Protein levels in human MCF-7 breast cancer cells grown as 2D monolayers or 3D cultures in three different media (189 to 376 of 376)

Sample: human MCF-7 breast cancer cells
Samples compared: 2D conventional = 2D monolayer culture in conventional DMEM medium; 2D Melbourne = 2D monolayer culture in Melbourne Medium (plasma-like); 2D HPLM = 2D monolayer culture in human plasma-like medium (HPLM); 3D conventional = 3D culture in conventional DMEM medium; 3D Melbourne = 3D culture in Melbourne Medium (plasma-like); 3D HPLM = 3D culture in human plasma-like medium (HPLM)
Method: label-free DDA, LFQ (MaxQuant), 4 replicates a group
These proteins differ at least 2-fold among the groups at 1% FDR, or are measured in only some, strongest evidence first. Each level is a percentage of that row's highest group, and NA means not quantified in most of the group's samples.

Gene	Protein id	Protein	2D conventional	2D Melbourne	2D HPLM	3D conventional	3D Melbourne	3D HPLM
MRPL19	P49406	Large ribosomal subunit protein bL19m	92	100	98	49	65	53
ALKBH5	Q6P6C2	RNA demethylase ALKBH5	31	38	40	100	100	85
TXNRD2	Q9NNW7	Thioredoxin reductase 2, mitochondrial	88	89	100	47	59	57
CLPTM1	O96005	Putative lipid scramblase CLPTM1	100	82	67	51	53	46
STK10	O94804	Serine/threonine-protein kinase 10	100	72	75	43	48	34
TP53I3	Q53FA7	Quinone oxidoreductase PIG3	100	65	72	39	33	35
TFAP2A/TFAP2E/TFAP2B	P05549	Transcription factor AP-2-alpha	71	46	58	100	85	91
MSI2	Q96DH6	RNA-binding protein Musashi homolog 2	47	60	78	86	100	95
SLC35A4	L0R6Q1	SLC35A4 upstream open reading frame protein	97	100	94	38	52	48
MSMO1	Q15800	Methylsterol monooxygenase 1	51	61	26	100	95	73
OAS3	Q9Y6K5	2'-5'-oligoadenylate synthase 3	48	32	32	100	62	88
TOM1L2	Q6ZVM7	TOM1-like protein 2	84	78	100	38	38	42
EPN2	O95208	Epsin-2	85	84	100	56	31	47
EVPL	Q92817	Envoplakin	100	71	72	39	40	30
RHOB	P62745	Rho-related GTP-binding protein RhoB	97	91	100	NA	50	42
PRC1	O43663	Protein regulator of cytokinesis 1	50	100	33	48	86	36
FN1	P07589	Fibronectin	25	26	39	54	51	100
GSN	P06396	Gelsolin	68	48	64	100	77	92
LRSAM1	Q6UWE0	E3 ubiquitin-protein ligase LRSAM1	100	93	67	59	56	37
TOP2A	P11388	DNA topoisomerase 2-alpha	63	100	48	71	91	61
MRPS18A	Q9NVS2	Large ribosomal subunit protein mL66	100	89	99	38	56	50
COX6B1	P14854	Cytochrome c oxidase subunit 6B1	76	87	100	48	56	59
TCEAL1	A2T6K9	Transcription elongation factor A protein-like 1	64	41	32	83	100	93
NPC2	P61916	NPC intracellular cholesterol transporter 2	77	100	39	55	64	47
MECP2	P51608	Methyl-CpG-binding protein 2	46	46	57	100	90	95
IGF1R	P08069	Insulin-like growth factor 1 receptor	NA	36	37	84	92	100
MB	P02144	Myoglobin	82	67	100	69	47	73
RDH11	Q8TC12	Retinol dehydrogenase 11	66	59	48	91	100	100
SFN	P31947	14-3-3 protein sigma	100	82	69	66	48	53
JPT1	Q9UK76	Jupiter microtubule associated homolog 1	100	86	97	60	49	61
PCYT2	Q99447	Ethanolamine-phosphate cytidylyltransferase	100	77	85	45	50	48
DHCR7	Q9UBM7	7-dehydrocholesterol reductase	70	64	43	92	100	80
BCAR1	P56945	Breast cancer anti-estrogen resistance protein 1	100	68	46	40	45	28
THNSL1	Q8IYQ7	Threonine synthase-like 1	96	86	100	41	65	54
PCLAF	Q15004	PCNA-associated factor	41	100	38	32	39	NA
TIMM13	Q9Y5L4	Mitochondrial import inner membrane translocase subunit Tim13	91	100	87	46	54	50
PCYOX1L	Q8NBM8	Prenylcysteine oxidase 1-like	67	35	68	99	91	100
HSD17B12	Q53GQ0	Very-long-chain 3-oxoacyl-CoA reductase	47	46	47	93	100	93
SQOR	Q9Y6N5	Sulfide:quinone oxidoreductase, mitochondrial	83	40	100	52	51	62
JPT2	Q9H910	Jupiter microtubule associated homolog 2	89	83	100	59	49	61
SLC7A5	Q01650	Large neutral amino acids transporter small subunit 1	50	51	27	100	94	86
STC2	O76061	Stanniocalcin-2	NA	NA	NA	100	47	34
PKN1	Q16512	Serine/threonine-protein kinase N1	82	89	100	47	64	49
MLPH	Q9BV36	Melanophilin	100	60	62	43	43	40
KDSR	Q06136	3-ketodihydrosphingosine reductase	48	46	44	100	92	83
SPINT2	O43291	Kunitz-type protease inhibitor 2	100	87	74	46	45	39
TIGAR	Q9NQ88	Fructose-2,6-bisphosphatase TIGAR	99	100	73	55	49	47
PXN	P49023	Paxillin	70	100	88	40	39	49
PDK3	Q15120	[Pyruvate dehydrogenase (acetyl-transferring)] kinase isozyme 3, mitochondrial	38	44	NA	71	99	100
LYPD3	O95274	Ly6/PLAUR domain-containing protein 3	100	59	69	65	37	69
PLEKHA6	Q9Y2H5	Pleckstrin homology domain-containing family A member 6	94	91	100	43	46	58
Kdelr1	Q99JH8	ER lumen protein-retaining receptor 1	50	47	24	95	66	100
TDRKH	Q9Y2W6	Tudor and KH domain-containing protein	96	100	93	46	72	61
UBP1	Q9NZI7	Upstream-binding protein 1	70	99	100	39	44	41
PARVA	Q9NVD7	Alpha-parvin	100	94	91	52	46	56
STOM	P27105	Stomatin	100	70	41	85	73	65
LARP4B	Q92615	La-related protein 4B	85	79	100	44	60	63
OXCT1	P55809	Succinyl-CoA:3-ketoacid coenzyme A transferase 1, mitochondrial	88	89	100	49	63	65
ITGB5	P18084	Integrin beta-5	92	98	100	47	62	65
ASL	P04424	Argininosuccinate lyase	100	84	79	67	48	62
REL	Q04864	Proto-oncogene c-Rel	56	100	95	49	39	42
ABAT	P80404	4-aminobutyrate aminotransferase, mitochondrial	61	55	100	50	53	59
LMCD1	Q9NZU5	LIM and cysteine-rich domains protein 1	100	55	50	49	42	41
MRPL14	Q6P1L8	Large ribosomal subunit protein uL14m	87	100	96	37	49	44
RAPH1	Q70E73	Ras-associated and pleckstrin homology domains-containing protein 1	40	26	NA	41	100	34
ROMO1	P60602	Reactive oxygen species modulator 1	100	70	65	46	52	46
TMSB4X	P62328	Thymosin beta-4	67	63	100	40	39	58
YME1L1	Q96TA2	ATP-dependent zinc metalloprotease YME1L1	100	98	84	48	54	62
CYCS	P99999	Cytochrome c	100	68	71	68	49	74
CYP51A1	Q16850	Lanosterol 14-alpha demethylase	56	100	42	81	83	66
PSAT1	Q9Y617	Phosphoserine aminotransferase	66	100	61	60	48	53
NSFL1C	Q9UNZ2	NSFL1 cofactor p47	100	85	80	58	45	52
C5orf22	Q49AR2	UPF0489 protein C5orf22	100	100	94	65	56	49
GCDH	Q92947	Glutaryl-CoA dehydrogenase, mitochondrial	92	63	100	48	68	63
PITPNA	Q00169	Phosphatidylinositol transfer protein alpha isoform	85	80	100	60	48	60
H2AX	P16104	Histone H2AX	38	41	37	81	100	97
NCDN	Q9UBB6	Neurochondrin	100	87	82	47	50	49
TST	Q16762	Thiosulfate sulfurtransferase	74	58	46	89	100	95
SSR4	P51571	Translocon-associated protein subunit delta	65	61	48	93	100	96
CORO1B	Q9BR76	Coronin-1B	100	74	85	56	49	57
MRPL28	Q13084	Large ribosomal subunit protein bL28m	67	89	100	35	52	45
HSPA2	P54652	Heat shock-related 70 kDa protein 2	52	48	57	74	100	82
DDR1	Q08345	Epithelial discoidin domain-containing receptor 1	100	50	69	78	54	78
ALDH5A1	P51649	Succinate-semialdehyde dehydrogenase, mitochondrial	81	78	100	49	59	70
FSCN1	Q16658	Fascin	49	56	48	100	79	81
GALNT6	Q8NCL4	Polypeptide N-acetylgalactosaminyltransferase 6	100	65	47	52	54	43
C9orf78	Q9NZ63	Splicing factor C9orf78	100	63	73	55	40	56
HTRA1	Q92743	Serine protease HTRA1	65	86	100	43	56	69
ASPSCR1	Q9BZE9	Tether containing UBX domain for GLUT4	100	83	85	55	49	50
FRYL	O94915	Protein furry homolog-like	43	47	49	81	75	100
ACSS2	Q9NR19	Acetyl-coenzyme A synthetase, cytoplasmic	100	78	46	55	55	54
PSPH	P78330	Phosphoserine phosphatase	100	100	72	58	NA	46
PPP1R2/PPP1R2B	P41236	Protein phosphatase inhibitor 2	100	72	72	57	44	59
FDFT1	P37268	Squalene synthase	100	73	50	79	81	64
CAB39L	Q9H9S4	Calcium-binding protein 39-like	100	55	36	52	61	NA
DBI	P07108	Acyl-CoA-binding protein	100	70	77	55	41	54
SYAP1	Q96A49	Synapse-associated protein 1	100	90	88	58	49	63
NUDT4/NUDT4B	Q9NZJ9	Diphosphoinositol polyphosphate phosphohydrolase 2	90	96	100	48	57	44
MRPL40	Q9NQ50	Large ribosomal subunit protein mL40	76	100	82	41	52	49
PPAT	Q06203	Amidophosphoribosyltransferase	68	48	83	100	81	88
SH3BGRL3	Q9H299	SH3 domain-binding glutamic acid-rich-like protein 3	100	85	84	64	50	61
COX15	Q7KZN9	Heme A synthase COX15	41	41	45	85	70	100
CKS1B	P61024	Cyclin-dependent kinases regulatory subunit 1	80	100	75	41	61	42
MUC1	P15941	Mucin-1	80	45	57	93	82	100
TIMM8A	O60220	Mitochondrial import inner membrane translocase subunit Tim8 A	65	100	92	37	37	50
TRAM1	Q15629	Translocating chain-associated membrane protein 1	57	60	31	94	100	86
SCARB1	Q8WTV0	Scavenger receptor class B member 1	51	96	46	66	100	47
FLYWCH2	Q96CP2	FLYWCH family member 2	70	76	100	57	49	70
ARMCX3	Q9UH62	Armadillo repeat-containing X-linked protein 3	68	59	50	93	100	91
PPM1E	Q8WY54	Protein phosphatase 1E	55	46	67	100	80	89
TCEAL4	Q96EI5	Transcription elongation factor A protein-like 4	54	49	57	78	89	100
CDK4	P11802	Cyclin-dependent kinase 4	100	74	80	46	50	44
TRIM16	O95361	Tripartite motif-containing protein 16	100	75	75	46	44	51
EBP	Q15125	3-beta-hydroxysteroid-Delta(8),Delta(7)-isomerase	82	63	43	100	93	87
DIP2B	Q9P265	Disco-interacting protein 2 homolog B	100	94	79	43	63	57
DAGLB	Q8NCG7	Diacylglycerol lipase-beta	59	64	46	93	100	86
SEC24D	O94855	Protein transport protein Sec24D	63	43	65	89	89	100
NUBPL	Q8TB37	Iron-sulfur cluster transfer protein NUBPL	52	73	100	NA	38	NA
CTSD	P07339	Cathepsin D	42	65	35	66	100	53
ALG8	Q9BVK2	Dolichyl pyrophosphate Glc1Man9GlcNAc2 alpha-1,3-glucosyltransferase	72	42	46	100	93	93
NRM	Q8IXM6	Nurim	47	60	52	70	100	93
MTHFD2	P13995	Bifunctional methylenetetrahydrofolate dehydrogenase/cyclohydrolase, mitochondrial	56	100	58	49	79	54
D2HGDH	Q8N465	D-2-hydroxyglutarate dehydrogenase, mitochondrial	74	61	100	48	55	64
MT2A/MT1M/MT1X/…	P02795	Metallothionein-2	NA	62	73	35	100	63
RACGAP1	Q9H0H5	Rac GTPase-activating protein 1	79	100	92	70	97	49
TRIAP1	O43715	TP53-regulated inhibitor of apoptosis 1	79	100	90	NA	38	NA
IRF6	O14896	Interferon regulatory factor 6	100	43	59	NA	NA	NA
LMAN2L	Q9H0V9	VIP36-like protein	48	56	57	100	91	95
CYBA	P13498	Cytochrome b-245 light chain	100	75	70	69	47	54
VAMP8	Q9BV40	Vesicle-associated membrane protein 8	100	79	90	57	45	61
PRKAR2B	P31323	cAMP-dependent protein kinase type II-beta regulatory subunit	49	45	52	70	81	100
GUSB	P08236	Beta-glucuronidase	47	64	63	100	95	99
TSPAN13	O95857	Tetraspanin-13	61	47	49	86	90	100
SEMA4C	Q9C0C4	Semaphorin-4C	100	74	74	64	50	49
PIGU	Q8CHJ0	GPI-anchor transamidase component PIGU	46	62	65	100	97	81
BRAT1	Q6PJG6	Integrator complex assembly factor BRAT1	100	84	93	57	50	65
SRR	Q9GZT4	Serine racemase	99	41	100	85	80	80
COTL1	Q14019	Coactosin-like protein	95	92	100	58	49	61
CDKAL1	Q5VV42	Threonylcarbamoyladenosine tRNA methylthiotransferase	49	45	43	67	100	63
RPL18	Q07020	Large ribosomal subunit protein eL18	56	53	50	76	100	83
CEACAM5	P06731	Cell adhesion molecule CEACAM5	NA	NA	NA	65	47	100
RRM2	P31350	Ribonucleoside-diphosphate reductase subunit M2	54	100	37	51	49	52
ST14	Q9Y5Y6	Suppressor of tumorigenicity 14 protein	100	83	79	51	49	54
UBE2G1	P62253	Ubiquitin-conjugating enzyme E2 G1	82	99	100	66	50	75
CYP1B1	Q16678	Cytochrome P450 1B1	84	43	NA	100	67	50
Slc38a1	Q9JM15	Sodium-coupled neutral amino acid symporter 1	88	100	45	52	54	47
PLCB3	Q01970	1-phosphatidylinositol 4,5-bisphosphate phosphodiesterase beta-3	81	74	100	51	42	53
LGMN	Q99538	Legumain	55	100	84	47	47	44
RPS24	P62847	Small ribosomal subunit protein eS24	53	49	49	94	100	85
HCCS	P53701	Holocytochrome c-type synthase	51	100	60	NA	41	43
MIA3	Q5JRA6	Transport and Golgi organization protein 1 homolog	48	49	70	68	68	100
PRRC2C	Q9Y520	Protein PRRC2C	98	86	100	53	48	54
HMGA1	P17096	High mobility group protein HMG-I/HMG-Y	45	56	68	89	100	91
ANK3	Q12955	Ankyrin-3	97	100	90	48	46	59
GFM2	Q969S9	Ribosome-releasing factor 2, mitochondrial	100	95	93	NA	60	46
LAMP2	P13473	Lysosome-associated membrane glycoprotein 2	79	76	33	100	94	71
NPC1	O15118	NPC intracellular cholesterol transporter 1	78	93	49	94	100	89
PRORP	O15091	Mitochondrial ribonuclease P catalytic subunit	100	97	72	43	65	54
RPL29	P47914	Large ribosomal subunit protein eL29	63	43	48	100	77	87
RNF13	O43567	E3 ubiquitin-protein ligase RNF13	100	67	47	78	71	63
MCEE	Q96PE7	Methylmalonyl-CoA epimerase, mitochondrial	100	74	94	NA	55	47
SAP30	O75446	Histone deacetylase complex subunit SAP30	46	57	56	82	80	100
MTHFD1L	Q6UB35	Monofunctional C1-tetrahydrofolate synthase, mitochondrial	85	100	65	47	65	52
DPAGT1	Q9H3H5	UDP-N-acetylglucosamine--dolichyl-phosphate N-acetylglucosaminephosphotransferase	42	45	47	100	79	72
PXMP4	Q9Y6I8	Peroxisomal membrane protein 4	100	63	60	45	41	38
ZMIZ1/ZMIZ2	Q9ULJ6	Zinc finger MIZ domain-containing protein 1	87	68	100	49	NA	NA
NMRAL1	Q9HBL8	NmrA-like family domain-containing protein 1	100	68	85	61	46	56
NDUFA3	O95167	NADH dehydrogenase [ubiquinone] 1 alpha subcomplex subunit 3	86	78	100	46	67	70
UBE2L6	O14933	Ubiquitin/ISG15-conjugating enzyme E2 L6	68	42	43	100	68	89
QSOX1	O00391	Sulfhydryl oxidase 1	NA	NA	49	100	70	77
GREB1	Q4ZG55	Protein GREB1	NA	55	50	75	100	90
COA4	Q9NYJ1	Cytochrome c oxidase assembly factor 4 homolog, mitochondrial	89	100	99	54	47	62
SLC16A3	O15427	Monocarboxylate transporter 4	50	46	49	100	97	79
RETSAT	Q6NUM9	All-trans-retinol 13,14-reductase	100	43	47	74	47	49
H2AC12/H2AC11/H2AC14/…	Q96KK5	Histone H2A type 1-H	44	58	68	82	92	100
SEC61G	P60059	Protein transport protein Sec61 subunit gamma	67	65	45	89	100	89
GFER	P55789	FAD-linked sulfhydryl oxidase ALR	100	43	49	NA	NA	NA
FYTTD1	Q96QD9	UAP56-interacting factor	60	65	100	NA	48	79
MRPL2	Q5T653	Large ribosomal subunit protein uL2m	83	100	98	49	58	60
NDUFB5	O43674	NADH dehydrogenase [ubiquinone] 1 beta subcomplex subunit 5, mitochondrial	92	87	100	48	64	59
KIF11	P52732	Kinesin-like protein KIF11	63	100	NA	NA	81	46
HACD2	Q6Y1H2	Very-long-chain (3R)-3-hydroxyacyl-CoA dehydratase 2	52	49	NA	NA	100	64
VKORC1	Q9BQB6	Vitamin K epoxide reductase complex subunit 1	48	57	NA	99	67	100
BAK1	Q16611	Bcl-2 homologous antagonist/killer	100	94	60	NA	54	50
SDHC	Q99643	Succinate dehydrogenase cytochrome b560 subunit, mitochondrial	47	53	55	87	92	100
UBE2S	Q16763	Ubiquitin-conjugating enzyme E2 S	64	100	NA	NA	49	NA
CDC42SE2	Q9NRR3	CDC42 small effector protein 2	83	100	97	61	50	76
BCKDHB	P21953	2-oxoisovalerate dehydrogenase subunit beta, mitochondrial	76	93	100	50	62	63